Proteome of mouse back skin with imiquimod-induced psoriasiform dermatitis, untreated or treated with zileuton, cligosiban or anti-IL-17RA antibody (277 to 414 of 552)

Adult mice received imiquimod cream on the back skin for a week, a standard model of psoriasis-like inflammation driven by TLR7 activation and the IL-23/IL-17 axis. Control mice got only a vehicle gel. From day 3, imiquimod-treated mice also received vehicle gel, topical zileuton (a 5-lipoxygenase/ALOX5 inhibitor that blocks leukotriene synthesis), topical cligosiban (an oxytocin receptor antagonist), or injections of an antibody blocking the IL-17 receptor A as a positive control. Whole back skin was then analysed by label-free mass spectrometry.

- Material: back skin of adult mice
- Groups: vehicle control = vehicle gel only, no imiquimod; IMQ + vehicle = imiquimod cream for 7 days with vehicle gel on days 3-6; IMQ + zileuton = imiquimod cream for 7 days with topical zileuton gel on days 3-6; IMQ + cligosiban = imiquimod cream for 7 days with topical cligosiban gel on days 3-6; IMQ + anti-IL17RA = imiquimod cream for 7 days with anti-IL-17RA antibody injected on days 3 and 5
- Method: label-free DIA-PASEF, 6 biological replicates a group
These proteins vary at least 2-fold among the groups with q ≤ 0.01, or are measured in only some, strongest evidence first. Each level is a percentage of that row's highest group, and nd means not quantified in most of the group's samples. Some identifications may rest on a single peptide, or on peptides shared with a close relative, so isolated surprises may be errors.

- St14 (Suppressor of tumorigenicity 14 protein homolog): vehicle control = 100, IMQ + vehicle = 48, IMQ + zileuton = 48, IMQ + cligosiban = 44, IMQ + anti-IL17RA = 37
- Gpc4 (Glypican-4): vehicle control = 100, IMQ + vehicle = 45, IMQ + zileuton = 52, IMQ + cligosiban = 51, IMQ + anti-IL17RA = 45
- Spint1 (Kunitz-type protease inhibitor 1): vehicle control = 100, IMQ + vehicle = 61, IMQ + zileuton = 54, IMQ + cligosiban = 49, IMQ + anti-IL17RA = 49
- Rnase2b (Ribonuclease 2B): vehicle control = 100, IMQ + vehicle = 69, IMQ + zileuton = 34, IMQ + cligosiban = 32, IMQ + anti-IL17RA = 39
- Krt14 (Keratin, type I cytoskeletal 14): vehicle control = 44, IMQ + vehicle = 84, IMQ + zileuton = 100, IMQ + cligosiban = 92, IMQ + anti-IL17RA = 77
- Gclc (Glutamate--cysteine ligase catalytic subunit): vehicle control = 100, IMQ + vehicle = 48, IMQ + zileuton = 52, IMQ + cligosiban = 47, IMQ + anti-IL17RA = 49
- Sult2b1 (Sulfotransferase 2B1): vehicle control = 46, IMQ + vehicle = 100, IMQ + zileuton = 77, IMQ + cligosiban = 69, IMQ + anti-IL17RA = 79
- Asns (Asparagine synthetase [glutamine-hydrolyzing]): vehicle control = 49, IMQ + vehicle = 100, IMQ + zileuton = 84, IMQ + cligosiban = 76, IMQ + anti-IL17RA = 76
- Sash3 (SAM and SH3 domain-containing protein 3): vehicle control = 33, IMQ + vehicle = 100, IMQ + zileuton = 81, IMQ + cligosiban = 71, IMQ + anti-IL17RA = 91
- Stard4 (StAR-related lipid transfer protein 4): vehicle control = 36, IMQ + vehicle = 92, IMQ + zileuton = 75, IMQ + cligosiban = 84, IMQ + anti-IL17RA = 100
- Gpld1 (Phosphatidylinositol-glycan-specific phospholipase D): vehicle control = 43, IMQ + vehicle = 100, IMQ + zileuton = 62, IMQ + cligosiban = 59, IMQ + anti-IL17RA = 65
- Cp (Ceruloplasmin): vehicle control = 40, IMQ + vehicle = 100, IMQ + zileuton = 67, IMQ + cligosiban = 75, IMQ + anti-IL17RA = 85
- Efnb1 (Ephrin-B1): vehicle control = 100, IMQ + vehicle = 39, IMQ + zileuton = 42, IMQ + cligosiban = 45, IMQ + anti-IL17RA = 39
- Sting1 (Stimulator of interferon genes protein): vehicle control = 33, IMQ + vehicle = 100, IMQ + zileuton = 43, IMQ + cligosiban = 59, IMQ + anti-IL17RA = 64
- Fyb1 (FYN-binding protein 1): vehicle control = 31, IMQ + vehicle = 100, IMQ + zileuton = 82, IMQ + cligosiban = 80, IMQ + anti-IL17RA = 78
- Vangl2 (Vang-like protein 2): vehicle control = 100, IMQ + vehicle = 33, IMQ + zileuton = 49, IMQ + cligosiban = 49, IMQ + anti-IL17RA = 46
- Nccrp1 (F-box only protein 50): vehicle control = 48, IMQ + vehicle = 82, IMQ + zileuton = 98, IMQ + cligosiban = 95, IMQ + anti-IL17RA = 100
- Jchain (Immunoglobulin J chain): vehicle control = 38, IMQ + vehicle = 100, IMQ + zileuton = 65, IMQ + cligosiban = 85, IMQ + anti-IL17RA = 76
- Fgg (Fibrinogen gamma chain): vehicle control = 37, IMQ + vehicle = 100, IMQ + zileuton = 47, IMQ + cligosiban = 57, IMQ + anti-IL17RA = 38
- Acp2 (Lysosomal acid phosphatase): vehicle control = 50, IMQ + vehicle = 88, IMQ + zileuton = 100, IMQ + cligosiban = 86, IMQ + anti-IL17RA = 89
- Pirb (Paired immunoglobulin-like receptor B): vehicle control = 44, IMQ + vehicle = 100, IMQ + zileuton = 70, IMQ + cligosiban = 73, IMQ + anti-IL17RA = 80
- Krt35 (Keratin, type I cuticular Ha5): vehicle control = 100, IMQ + vehicle = nd, IMQ + zileuton = nd, IMQ + cligosiban = 14, IMQ + anti-IL17RA = nd
- Fcgr2 (Low affinity immunoglobulin gamma Fc region receptor II): vehicle control = 37, IMQ + vehicle = 100, IMQ + zileuton = 88, IMQ + cligosiban = 82, IMQ + anti-IL17RA = 69
- Acsf2 (Medium-chain acyl-CoA ligase ACSF2, mitochondrial): vehicle control = 100, IMQ + vehicle = 50, IMQ + zileuton = 55, IMQ + cligosiban = 63, IMQ + anti-IL17RA = 56
- Tacstd2 (Tumor-associated calcium signal transducer 2): vehicle control = 100, IMQ + vehicle = 50, IMQ + zileuton = 70, IMQ + cligosiban = 73, IMQ + anti-IL17RA = 68
- Efnb2 (Ephrin-B2): vehicle control = 100, IMQ + vehicle = 28, IMQ + zileuton = nd, IMQ + cligosiban = 36, IMQ + anti-IL17RA = 37
- Plek (Pleckstrin): vehicle control = 40, IMQ + vehicle = 100, IMQ + zileuton = 71, IMQ + cligosiban = 66, IMQ + anti-IL17RA = 73
- Gba2 (Non-lysosomal glucosylceramidase): vehicle control = 47, IMQ + vehicle = 100, IMQ + zileuton = 80, IMQ + cligosiban = 78, IMQ + anti-IL17RA = 80
- Gm2a (Ganglioside GM2 activator): vehicle control = 46, IMQ + vehicle = 100, IMQ + zileuton = 75, IMQ + cligosiban = 91, IMQ + anti-IL17RA = 100
- Cspg4 (Chondroitin sulfate proteoglycan 4): vehicle control = 100, IMQ + vehicle = 47, IMQ + zileuton = 58, IMQ + cligosiban = 63, IMQ + anti-IL17RA = 57
- Galnt7 (N-acetylgalactosaminyltransferase 7): vehicle control = 37, IMQ + vehicle = 89, IMQ + zileuton = 100, IMQ + cligosiban = 92, IMQ + anti-IL17RA = 84
- Alox5ap (Arachidonate 5-lipoxygenase-activating protein): vehicle control = 40, IMQ + vehicle = 100, IMQ + zileuton = 43, IMQ + cligosiban = 38, IMQ + anti-IL17RA = 53
- Mal2 (Protein MAL2): vehicle control = 49, IMQ + vehicle = 100, IMQ + zileuton = 58, IMQ + cligosiban = 64, IMQ + anti-IL17RA = 66
- Saa1 (Serum amyloid A-1 protein): vehicle control = nd, IMQ + vehicle = 100, IMQ + zileuton = nd, IMQ + cligosiban = 28, IMQ + anti-IL17RA = 47
- P03976 (Ig kappa chain V-II region 17S29.1): vehicle control = 27, IMQ + vehicle = 90, IMQ + zileuton = 59, IMQ + cligosiban = 100, IMQ + anti-IL17RA = 87
- Tmprss4 (Transmembrane protease serine 4): vehicle control = 44, IMQ + vehicle = 77, IMQ + zileuton = 98, IMQ + cligosiban = 100, IMQ + anti-IL17RA = 89
- Ubl3 (Ubiquitin-like protein 3): vehicle control = 42, IMQ + vehicle = 100, IMQ + zileuton = 71, IMQ + cligosiban = 61, IMQ + anti-IL17RA = 78
- Elmo1 (Engulfment and cell motility protein 1): vehicle control = 48, IMQ + vehicle = 100, IMQ + zileuton = 75, IMQ + cligosiban = 77, IMQ + anti-IL17RA = 80
- Sprr2f (Small proline-rich protein 2F): vehicle control = nd, IMQ + vehicle = 100, IMQ + zileuton = 17, IMQ + cligosiban = nd, IMQ + anti-IL17RA = 28
- Arhgap30 (Rho GTPase-activating protein 30): vehicle control = 35, IMQ + vehicle = 100, IMQ + zileuton = 73, IMQ + cligosiban = 62, IMQ + anti-IL17RA = 81
- Pm20d1 (N-fatty-acyl-amino acid synthase/hydrolase PM20D1): vehicle control = 100, IMQ + vehicle = 36, IMQ + zileuton = 37, IMQ + cligosiban = 52, IMQ + anti-IL17RA = 36
- Kctd4 (BTB/POZ domain-containing protein KCTD4): vehicle control = 39, IMQ + vehicle = 90, IMQ + zileuton = 75, IMQ + cligosiban = 90, IMQ + anti-IL17RA = 100
- P01806 (Ig heavy chain V region 441): vehicle control = 41, IMQ + vehicle = 100, IMQ + zileuton = 71, IMQ + cligosiban = 77, IMQ + anti-IL17RA = 92
- Ugt1a7 (UDP-glucuronosyltransferase 1A7): vehicle control = 49, IMQ + vehicle = 94, IMQ + zileuton = 100, IMQ + cligosiban = 94, IMQ + anti-IL17RA = 97
- Limd2 (LIM domain-containing protein 2): vehicle control = 28, IMQ + vehicle = 100, IMQ + zileuton = 55, IMQ + cligosiban = 60, IMQ + anti-IL17RA = 68
- Cd34 (Hematopoietic progenitor cell antigen CD34): vehicle control = 100, IMQ + vehicle = 41, IMQ + zileuton = 61, IMQ + cligosiban = 50, IMQ + anti-IL17RA = 52
- Mmp3 (Stromelysin-1): vehicle control = 39, IMQ + vehicle = 90, IMQ + zileuton = 100, IMQ + cligosiban = 85, IMQ + anti-IL17RA = 89
- Ctsa (Lysosomal protective protein): vehicle control = 50, IMQ + vehicle = 82, IMQ + zileuton = 84, IMQ + cligosiban = 92, IMQ + anti-IL17RA = 100
- Clec4a (C-type lectin domain family 4 member A): vehicle control = 29, IMQ + vehicle = 100, IMQ + zileuton = 64, IMQ + cligosiban = 72, IMQ + anti-IL17RA = 79
- Sprr2d (Small proline-rich protein 2D): vehicle control = nd, IMQ + vehicle = 100, IMQ + zileuton = 38, IMQ + cligosiban = 28, IMQ + anti-IL17RA = 43
- Apobr (Apolipoprotein B receptor): vehicle control = 35, IMQ + vehicle = 100, IMQ + zileuton = 55, IMQ + cligosiban = 57, IMQ + anti-IL17RA = 63
- Chit1 (Chitotriosidase-1): vehicle control = 42, IMQ + vehicle = 100, IMQ + zileuton = 77, IMQ + cligosiban = 86, IMQ + anti-IL17RA = 92
- Tspo (Translocator protein): vehicle control = 39, IMQ + vehicle = 37, IMQ + zileuton = 80, IMQ + cligosiban = 84, IMQ + anti-IL17RA = 100
- Sdcbp2 (Syntenin-2): vehicle control = 41, IMQ + vehicle = 100, IMQ + zileuton = 79, IMQ + cligosiban = 66, IMQ + anti-IL17RA = 77
- Tmem109 (Voltage-gated monoatomic cation channel TMEM109): vehicle control = 100, IMQ + vehicle = 40, IMQ + zileuton = 43, IMQ + cligosiban = 57, IMQ + anti-IL17RA = 51
- Ptprj (Receptor-type tyrosine-protein phosphatase eta): vehicle control = 40, IMQ + vehicle = 100, IMQ + zileuton = 82, IMQ + cligosiban = 67, IMQ + anti-IL17RA = 79
- Myo1f (Unconventional myosin-If): vehicle control = 42, IMQ + vehicle = 100, IMQ + zileuton = 66, IMQ + cligosiban = 60, IMQ + anti-IL17RA = 68
- Serpina3n (Serine protease inhibitor A3N): vehicle control = 42, IMQ + vehicle = 100, IMQ + zileuton = 73, IMQ + cligosiban = 79, IMQ + anti-IL17RA = 74
- Pik3cg (Phosphatidylinositol 4,5-bisphosphate 3-kinase catalytic subunit gamma isoform): vehicle control = 35, IMQ + vehicle = 100, IMQ + zileuton = 69, IMQ + cligosiban = 57, IMQ + anti-IL17RA = 64
- Atp6v1g1 (V-type proton ATPase subunit G 1): vehicle control = 44, IMQ + vehicle = 79, IMQ + zileuton = 43, IMQ + cligosiban = 74, IMQ + anti-IL17RA = 100
- Defb3 (Beta-defensin 3): vehicle control = nd, IMQ + vehicle = 100, IMQ + zileuton = 35, IMQ + cligosiban = 28, IMQ + anti-IL17RA = 38
- Uhrf1 (E3 ubiquitin-protein ligase UHRF1): vehicle control = 100, IMQ + vehicle = 58, IMQ + zileuton = 40, IMQ + cligosiban = 44, IMQ + anti-IL17RA = 55
- Tagln (Transgelin): vehicle control = 100, IMQ + vehicle = 44, IMQ + zileuton = 47, IMQ + cligosiban = 63, IMQ + anti-IL17RA = 69
- Lbp (Lipopolysaccharide-binding protein): vehicle control = 36, IMQ + vehicle = 100, IMQ + zileuton = 49, IMQ + cligosiban = 34, IMQ + anti-IL17RA = 52
- Nlrp10 (NACHT, LRR and PYD domains-containing protein 10): vehicle control = 50, IMQ + vehicle = 67, IMQ + zileuton = 98, IMQ + cligosiban = 100, IMQ + anti-IL17RA = 97
- Dsg2 (Desmoglein-2): vehicle control = 100, IMQ + vehicle = 48, IMQ + zileuton = 54, IMQ + cligosiban = 58, IMQ + anti-IL17RA = 58
- P2rx4 (P2X purinoceptor 4): vehicle control = 50, IMQ + vehicle = 100, IMQ + zileuton = 96, IMQ + cligosiban = 98, IMQ + anti-IL17RA = 90
- Alox12b (Arachidonate 12-lipoxygenase, 12R-type): vehicle control = 41, IMQ + vehicle = 100, IMQ + zileuton = 67, IMQ + cligosiban = 59, IMQ + anti-IL17RA = 62
- Slc7a8 (Large neutral amino acids transporter small subunit 2): vehicle control = 100, IMQ + vehicle = 33, IMQ + zileuton = nd, IMQ + cligosiban = 34, IMQ + anti-IL17RA = 29
- Akr1c18 (Aldo-keto reductase family 1 member C18): vehicle control = 100, IMQ + vehicle = 43, IMQ + zileuton = 43, IMQ + cligosiban = 35, IMQ + anti-IL17RA = 41
- Syngr2 (Synaptogyrin-2): vehicle control = 43, IMQ + vehicle = 100, IMQ + zileuton = 34, IMQ + cligosiban = 55, IMQ + anti-IL17RA = 68
- Flrt2 (Leucine-rich repeat transmembrane protein FLRT2): vehicle control = 100, IMQ + vehicle = 36, IMQ + zileuton = 43, IMQ + cligosiban = 46, IMQ + anti-IL17RA = 37
- Il1a (Interleukin-1 alpha): vehicle control = 32, IMQ + vehicle = 100, IMQ + zileuton = 49, IMQ + cligosiban = 36, IMQ + anti-IL17RA = 33
- Acot1 (Acyl-coenzyme A thioesterase 1): vehicle control = 100, IMQ + vehicle = 56, IMQ + zileuton = 53, IMQ + cligosiban = 56, IMQ + anti-IL17RA = 46
- P01843 (Ig lambda-1 chain C region): vehicle control = 27, IMQ + vehicle = 89, IMQ + zileuton = 71, IMQ + cligosiban = 100, IMQ + anti-IL17RA = 85
- Evi2b (Protein EVI2B): vehicle control = 32, IMQ + vehicle = 100, IMQ + zileuton = 65, IMQ + cligosiban = 58, IMQ + anti-IL17RA = 82
- Fmnl1 (Formin-like protein 1): vehicle control = 50, IMQ + vehicle = 98, IMQ + zileuton = 100, IMQ + cligosiban = 88, IMQ + anti-IL17RA = 79
- Krt23 (Keratin, type I cytoskeletal 23): vehicle control = 100, IMQ + vehicle = 44, IMQ + zileuton = 44, IMQ + cligosiban = 46, IMQ + anti-IL17RA = 45
- Ppfia2 (Liprin-alpha-2): vehicle control = 100, IMQ + vehicle = 59, IMQ + zileuton = 49, IMQ + cligosiban = 50, IMQ + anti-IL17RA = 48
- Epcam (Epithelial cell adhesion molecule): vehicle control = 100, IMQ + vehicle = 50, IMQ + zileuton = 57, IMQ + cligosiban = 58, IMQ + anti-IL17RA = 48
- Phyhip (Phytanoyl-CoA hydroxylase-interacting protein): vehicle control = 100, IMQ + vehicle = 47, IMQ + zileuton = 55, IMQ + cligosiban = 53, IMQ + anti-IL17RA = 47
- Mup18/Mup6/Mup11 (Major urinary protein 18): vehicle control = 100, IMQ + vehicle = 23, IMQ + zileuton = 64, IMQ + cligosiban = 66, IMQ + anti-IL17RA = 59
- Ptms (Parathymosin): vehicle control = 100, IMQ + vehicle = 49, IMQ + zileuton = 44, IMQ + cligosiban = 51, IMQ + anti-IL17RA = 51
- Junb (Transcription factor JunB): vehicle control = 52, IMQ + vehicle = 100, IMQ + zileuton = 67, IMQ + cligosiban = 59, IMQ + anti-IL17RA = 49
- Epb41l4b (Band 4.1-like protein 4B): vehicle control = 100, IMQ + vehicle = 19, IMQ + zileuton = 50, IMQ + cligosiban = 32, IMQ + anti-IL17RA = 27
- Cldn1 (Claudin-1): vehicle control = 100, IMQ + vehicle = 58, IMQ + zileuton = 43, IMQ + cligosiban = 55, IMQ + anti-IL17RA = 65
- Iglc2/Iglc3 (Ig lambda-2 chain C region): vehicle control = 24, IMQ + vehicle = 100, IMQ + zileuton = nd, IMQ + cligosiban = 77, IMQ + anti-IL17RA = 70
- Krtdap (Keratinocyte differentiation-associated protein): vehicle control = 33, IMQ + vehicle = 100, IMQ + zileuton = 72, IMQ + cligosiban = 77, IMQ + anti-IL17RA = 93
- Hmgcr (3-hydroxy-3-methylglutaryl-coenzyme A reductase): vehicle control = 44, IMQ + vehicle = 100, IMQ + zileuton = 48, IMQ + cligosiban = 48, IMQ + anti-IL17RA = 45
- Bnc1 (Zinc finger protein basonuclin-1): vehicle control = 100, IMQ + vehicle = 40, IMQ + zileuton = 33, IMQ + cligosiban = 26, IMQ + anti-IL17RA = 34
- Ncam1 (Neural cell adhesion molecule 1): vehicle control = 100, IMQ + vehicle = 44, IMQ + zileuton = 57, IMQ + cligosiban = 66, IMQ + anti-IL17RA = 60
- Kif21a (Kinesin-like protein KIF21A): vehicle control = 100, IMQ + vehicle = 56, IMQ + zileuton = 49, IMQ + cligosiban = 52, IMQ + anti-IL17RA = 57
- Cyp2c55 (Cytochrome P450 2C55): vehicle control = 100, IMQ + vehicle = 36, IMQ + zileuton = 53, IMQ + cligosiban = 45, IMQ + anti-IL17RA = 27
- Cd207 (C-type lectin domain family 4 member K): vehicle control = 100, IMQ + vehicle = 40, IMQ + zileuton = 41, IMQ + cligosiban = 53, IMQ + anti-IL17RA = 45
- Pilra (Paired immunoglobulin-like type 2 receptor alpha): vehicle control = 39, IMQ + vehicle = 100, IMQ + zileuton = 65, IMQ + cligosiban = nd, IMQ + anti-IL17RA = 68
- Cd5l (CD5 antigen-like): vehicle control = 45, IMQ + vehicle = 100, IMQ + zileuton = 72, IMQ + cligosiban = 84, IMQ + anti-IL17RA = 73
- Ttr (Transthyretin): vehicle control = 100, IMQ + vehicle = 81, IMQ + zileuton = 33, IMQ + cligosiban = 66, IMQ + anti-IL17RA = 90
- Ccdc80 (Coiled-coil domain-containing protein 80): vehicle control = 100, IMQ + vehicle = 37, IMQ + zileuton = 51, IMQ + cligosiban = 50, IMQ + anti-IL17RA = 55
- Tmem40 (Transmembrane protein 40): vehicle control = 39, IMQ + vehicle = 100, IMQ + zileuton = 60, IMQ + cligosiban = 72, IMQ + anti-IL17RA = 81
- Creg1 (Protein CREG1): vehicle control = 100, IMQ + vehicle = 74, IMQ + zileuton = 50, IMQ + cligosiban = 57, IMQ + anti-IL17RA = 64
- Clca2 (Calcium-activated chloride channel regulator 2): vehicle control = 51, IMQ + vehicle = 46, IMQ + zileuton = 100, IMQ + cligosiban = 74, IMQ + anti-IL17RA = 89
- Pik3cd (Phosphatidylinositol 4,5-bisphosphate 3-kinase catalytic subunit delta isoform): vehicle control = 40, IMQ + vehicle = 100, IMQ + zileuton = 66, IMQ + cligosiban = 75, IMQ + anti-IL17RA = 76
- Fchsd1 (F-BAR and double SH3 domains protein 1): vehicle control = 51, IMQ + vehicle = 100, IMQ + zileuton = 55, IMQ + cligosiban = 48, IMQ + anti-IL17RA = 56
- Rcn3 (Reticulocalbin-3): vehicle control = 100, IMQ + vehicle = 48, IMQ + zileuton = 49, IMQ + cligosiban = 61, IMQ + anti-IL17RA = 67
- Abi3 (ABI gene family member 3): vehicle control = 39, IMQ + vehicle = 100, IMQ + zileuton = 64, IMQ + cligosiban = 86, IMQ + anti-IL17RA = 88
- Rbp7 (Retinoid-binding protein 7): vehicle control = 58, IMQ + vehicle = 36, IMQ + zileuton = 100, IMQ + cligosiban = 82, IMQ + anti-IL17RA = 23
- Col4a2 (Collagen alpha-2(IV) chain): vehicle control = 32, IMQ + vehicle = 100, IMQ + zileuton = 38, IMQ + cligosiban = 43, IMQ + anti-IL17RA = 30
- Lrrc28 (Leucine-rich repeat-containing protein 28): vehicle control = 45, IMQ + vehicle = 71, IMQ + zileuton = 89, IMQ + cligosiban = 82, IMQ + anti-IL17RA = 100
- Ca6 (Carbonic anhydrase 6): vehicle control = 100, IMQ + vehicle = 24, IMQ + zileuton = 56, IMQ + cligosiban = 70, IMQ + anti-IL17RA = 29
- Plekha7 (Pleckstrin homology domain-containing family A member 7): vehicle control = 100, IMQ + vehicle = 61, IMQ + zileuton = 63, IMQ + cligosiban = 48, IMQ + anti-IL17RA = 48
- Krt12 (Keratin, type I cytoskeletal 12): vehicle control = 25, IMQ + vehicle = 30, IMQ + zileuton = 100, IMQ + cligosiban = 40, IMQ + anti-IL17RA = 30
- Cyp2b10 (Cytochrome P450 2B10): vehicle control = 100, IMQ + vehicle = 47, IMQ + zileuton = 77, IMQ + cligosiban = 79, IMQ + anti-IL17RA = 59
- Irak3 (Interleukin-1 receptor-associated kinase 3): vehicle control = 43, IMQ + vehicle = 100, IMQ + zileuton = 70, IMQ + cligosiban = 68, IMQ + anti-IL17RA = 67
- Eln (Elastin): vehicle control = 47, IMQ + vehicle = 100, IMQ + zileuton = nd, IMQ + cligosiban = 58, IMQ + anti-IL17RA = 31
- Msrb3 (Methionine-R-sulfoxide reductase B3, mitochondrial): vehicle control = 100, IMQ + vehicle = 46, IMQ + zileuton = 50, IMQ + cligosiban = 60, IMQ + anti-IL17RA = 60
- Serpina6 (Corticosteroid-binding globulin): vehicle control = 100, IMQ + vehicle = 49, IMQ + zileuton = 44, IMQ + cligosiban = 44, IMQ + anti-IL17RA = 57
- Nudt17 (m7GpppN-mRNA hydrolase NUDT17): vehicle control = 100, IMQ + vehicle = 41, IMQ + zileuton = 41, IMQ + cligosiban = 46, IMQ + anti-IL17RA = 45
- Lilrb4a (Leukocyte immunoglobulin-like receptor subfamily B member 4A): vehicle control = nd, IMQ + vehicle = 100, IMQ + zileuton = nd, IMQ + cligosiban = 30, IMQ + anti-IL17RA = 47
- Kiaa0513 (Uncharacterized protein KIAA0513): vehicle control = 49, IMQ + vehicle = 100, IMQ + zileuton = 81, IMQ + cligosiban = 75, IMQ + anti-IL17RA = 75
- Fzd1 (Frizzled-1): vehicle control = 100, IMQ + vehicle = 45, IMQ + zileuton = nd, IMQ + cligosiban = 49, IMQ + anti-IL17RA = 56
- Vdr (Vitamin D3 receptor): vehicle control = 100, IMQ + vehicle = 48, IMQ + zileuton = 61, IMQ + cligosiban = 58, IMQ + anti-IL17RA = 58
- Ambp (Protein AMBP): vehicle control = 44, IMQ + vehicle = 100, IMQ + zileuton = 57, IMQ + cligosiban = 74, IMQ + anti-IL17RA = 76
- Tnmd (Tenomodulin): vehicle control = 100, IMQ + vehicle = 38, IMQ + zileuton = nd, IMQ + cligosiban = 37, IMQ + anti-IL17RA = 41
- Ugcg (Ceramide glucosyltransferase): vehicle control = 48, IMQ + vehicle = 100, IMQ + zileuton = 84, IMQ + cligosiban = 68, IMQ + anti-IL17RA = 74
- Arhgap25 (Rho GTPase-activating protein 25): vehicle control = 49, IMQ + vehicle = 100, IMQ + zileuton = 66, IMQ + cligosiban = 71, IMQ + anti-IL17RA = 70
- Irs1 (Insulin receptor substrate 1): vehicle control = 100, IMQ + vehicle = 35, IMQ + zileuton = 48, IMQ + cligosiban = 41, IMQ + anti-IL17RA = 38
- Serpina3f (Serine protease inhibitor A3F): vehicle control = 39, IMQ + vehicle = 100, IMQ + zileuton = 50, IMQ + cligosiban = 51, IMQ + anti-IL17RA = 49
- Card9 (Caspase recruitment domain-containing protein 9): vehicle control = 42, IMQ + vehicle = 100, IMQ + zileuton = 91, IMQ + cligosiban = 80, IMQ + anti-IL17RA = 82
- Hpgds (Hematopoietic prostaglandin D synthase): vehicle control = 49, IMQ + vehicle = 100, IMQ + zileuton = 73, IMQ + cligosiban = 68, IMQ + anti-IL17RA = 94
- Lhpp (Phospholysine phosphohistidine inorganic pyrophosphate phosphatase): vehicle control = 100, IMQ + vehicle = 41, IMQ + zileuton = 51, IMQ + cligosiban = 52, IMQ + anti-IL17RA = 54
- Mppe1 (Metallophosphoesterase 1): vehicle control = 100, IMQ + vehicle = 25, IMQ + zileuton = 70, IMQ + cligosiban = 68, IMQ + anti-IL17RA = 76
- Cnn3 (Calponin-3): vehicle control = 100, IMQ + vehicle = 53, IMQ + zileuton = 40, IMQ + cligosiban = 54, IMQ + anti-IL17RA = 54
- Tpsb2 (Tryptase beta-2): vehicle control = 49, IMQ + vehicle = 71, IMQ + zileuton = 100, IMQ + cligosiban = 85, IMQ + anti-IL17RA = 84
- Bpifc (BPI fold-containing family C protein): vehicle control = 42, IMQ + vehicle = 100, IMQ + zileuton = 84, IMQ + cligosiban = 88, IMQ + anti-IL17RA = 93
- Pon1 (Serum paraoxonase/arylesterase 1): vehicle control = 100, IMQ + vehicle = 57, IMQ + zileuton = 37, IMQ + cligosiban = 43, IMQ + anti-IL17RA = 48
- Tnfaip8l2 (Tumor necrosis factor alpha-induced protein 8-like protein 2): vehicle control = 43, IMQ + vehicle = 100, IMQ + zileuton = 46, IMQ + cligosiban = 80, IMQ + anti-IL17RA = 93
- Cxcl13 (C-X-C motif chemokine 13): vehicle control = nd, IMQ + vehicle = 100, IMQ + zileuton = 43, IMQ + cligosiban = 55, IMQ + anti-IL17RA = 42
- Nfic (Nuclear factor 1 C-type): vehicle control = 100, IMQ + vehicle = 52, IMQ + zileuton = 80, IMQ + cligosiban = 57, IMQ + anti-IL17RA = 48